**Cationic metabolites in cecal contents of germ-free and 14-strain gnotobiotic mice on fiber-free or fiber-rich diets**

Germ-free BALB/c mice were either kept microbe-free or colonized with a defined community of 14 human gut bacterial strains. Each group was fed a fiber-free or a fiber-rich diet for 40 days, and cecal contents were then freeze-dried and profiled by capillary electrophoresis–mass spectrometry in positive ion mode. Comparing the four groups separates what the microbes contribute from what dietary fiber contributes to the metabolites in the gut lumen.

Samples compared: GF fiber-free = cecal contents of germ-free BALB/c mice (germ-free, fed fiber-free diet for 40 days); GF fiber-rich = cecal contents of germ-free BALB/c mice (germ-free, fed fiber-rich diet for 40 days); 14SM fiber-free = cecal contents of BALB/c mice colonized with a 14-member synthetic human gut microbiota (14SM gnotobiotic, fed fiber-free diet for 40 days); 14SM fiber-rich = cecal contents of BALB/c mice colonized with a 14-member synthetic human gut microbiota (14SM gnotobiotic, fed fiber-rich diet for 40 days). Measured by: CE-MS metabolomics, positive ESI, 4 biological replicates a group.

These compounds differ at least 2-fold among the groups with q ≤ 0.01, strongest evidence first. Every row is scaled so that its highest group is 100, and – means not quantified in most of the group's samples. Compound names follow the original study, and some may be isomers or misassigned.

| compound | GF fiber-free | GF fiber-rich | 14SM fiber-free | 14SM fiber-rich |
| --- | --- | --- | --- | --- |
| Cadaverine | <1 | <1 | 100 | 12 |
| Hydroxyproline | <1 | 10 | 3 | 100 |
| Deoxycytidine | 100 | 61 | 2 | 6 |
| Asparagine | 100 | 81 | 2 | 2 |
| Pipecolic acid | 2 | 3 | 67 | 100 |
| Ornithine | 2 | 2 | 100 | 11 |
| Cystine | 100 | 53 | 25 | 2 |
| Anserine | 4 | 100 | 4 | 80 |
| gamma-Butyrobetaine | 3 | 5 | 63 | 100 |
| Spermidine | 2 | 3 | 28 | 100 |
| 5-Hydroxyindoleacetic acid | 3 | 11 | 3 | 100 |
| Urocanic acid | 100 | 55 | 7 | 2 |
| Ala-Ala | 4 | 4 | 31 | 100 |
| DOPA | 4 | 100 | 6 | 7 |
| N-Acetylputrescine | 6 | 9 | 96 | 100 |
| Glu-Glu | 7 | 6 | 100 | 5 |
| Acetylcholine | 6 | 4 | 100 | 14 |
| S-Adenosylmethionine | 24 | 7 | 73 | 100 |
| Deoxyguanosine | 100 | 71 | 7 | 13 |
| N8-Acetylspermidine | 11 | 8 | 58 | 100 |
| Taurine | 14 | 5 | 100 | 44 |
| Putrescine | 4 | 9 | 55 | 100 |
| N-Acetylhistidine | 46 | 100 | 9 | 16 |
| Threonine | 100 | 66 | 10 | 7 |
| NMN | 4 | 8 | 100 | 81 |
| 3-Methylhistidine | 12 | 46 | 11 | 100 |
| Ophthalmic acid | 15 | 100 | 13 | 59 |
| Guanine | 10 | 100 | 80 | 89 |
| N-Acetylornithine | 16 | 15 | 88 | 100 |
| Cytidine | 100 | 82 | 15 | 16 |
| Tyrosine | 96 | 61 | 100 | 10 |
| Guanosine | 100 | 57 | 11 | 13 |
| Leucine | 78 | 57 | 100 | 9 |
| Creatinine | 9 | 100 | 10 | 93 |
| Lysine | 61 | 47 | 100 | 11 |
| Isoleucine | 100 | 57 | 98 | 10 |
| Thymine | 20 | 100 | 18 | 26 |
| 6-Aminohexanoic acid | 40 | 10 | 100 | 23 |
| Hypotaurine | 100 | 36 | 6 | 12 |
| N-Acetylvaline | 68 | 16 | 100 | 44 |
| beta-Alanine | 12 | 50 | 62 | 100 |
| Citrulline | 9 | 14 | 100 | 48 |
| ADMA | 15 | 17 | 51 | 100 |
| Valine | 68 | 44 | 100 | 10 |
| Histamine | 6 | 20 | 8 | 100 |
| Homoserine | 25 | 12 | 55 | 100 |
| Arginine | 100 | 93 | 35 | 11 |
| Methionine | 36 | 25 | 100 | 13 |
| N-Acetylglucosylamine | 24 | 52 | 100 | 17 |
| 5-Aminolevulinic acid | 22 | 21 | 40 | 100 |
| Phenylalanine | 65 | 58 | 100 | 14 |
| Xanthosine | 100 | 48 | 19 | 26 |
| Serine | 100 | 62 | 29 | 12 |
| N1-Acetylspermidine | 32 | 16 | 88 | 100 |
| Saccharopine | 16 | 100 | 35 | 13 |
| 5'-Methylthioadenosine | 67 | 18 | 100 | 86 |
| SDMA | 21 | 26 | 56 | 100 |
| Betaine | 26 | 21 | 70 | 100 |
| Gly-Gly | 100 | 50 | 18 | 15 |
| Choline | 45 | 12 | 100 | 26 |
| Glucosamine | 35 | 100 | 13 | 22 |
| Histidine | 100 | 70 | 21 | 17 |
| Mannosamine | 36 | 100 | 19 | 87 |
| 5-Aminopentanoic acid | 9 | 10 | 100 | 45 |
| Methionine sulfoxide | 58 | 40 | 100 | 18 |
| 5-Hydroxylysine | 25 | 71 | 43 | 100 |
| Adenosine | 10 | 80 | 31 | 100 |
| Thymidine | 49 | 97 | 31 | 100 |
| Uridine | 100 | 36 | 37 | 28 |
| 4-Guanidinobutanoic acid | 64 | 59 | 18 | 100 |
| Trimethylamine | 27 | 36 | 27 | 100 |
| S-Adenosylhomocysteine | 14 | 23 | 56 | 100 |
| Thiamine | 56 | 100 | 41 | 26 |
| Glutamine | 100 | 85 | 20 | 45 |
| Creatine | 88 | 31 | 100 | 72 |
| 2-Aminoadipic acid | 26 | 100 | 28 | 79 |
| Carnitine | 80 | 60 | 100 | 28 |
| Proline | 45 | 27 | 100 | 39 |
| Tryptophan | 100 | 74 | 36 | 28 |
| Glutamic acid | 100 | 45 | 33 | 27 |
| Glycine | 88 | 78 | 100 | 26 |
| 1-Methyladenosine | 77 | 100 | 33 | 71 |
| Guanidinosuccinic acid | 64 | 30 | 80 | 100 |
| Betaine aldehyde | 100 | 40 | 51 | 36 |
| Alanine | 48 | 38 | 100 | 41 |
| Dihydrobiopterin | 48 | 37 | 100 | 70 |
| 5-Oxoproline | 73 | 100 | 33 | 40 |
| 1-Methylnicotinamide | 76 | 32 | 40 | 100 |
| N6-Acetyllysine | 42 | 52 | 100 | 71 |
| N6,N6,N6-Trimethyllysine | 46 | 49 | 85 | 100 |
| 7-Methylguanine | 50 | 62 | 65 | 100 |
| Indole-3-acetaldehyde | 64 | 47 | 61 | 100 |
| Allantoin | 55 | 48 | 48 | 100 |

Polyamines and related bacterial products, including cadaverine, putrescine, spermidine, N-acetylputrescine and pipecolic acid, are found mainly in colonized mice, and most of them peak on the fiber-rich diet. Free amino acids such as asparagine and threonine, and nucleosides such as deoxycytidine and cytidine, are highest in germ-free contents, which fits their consumption by gut bacteria. Both sexes were used.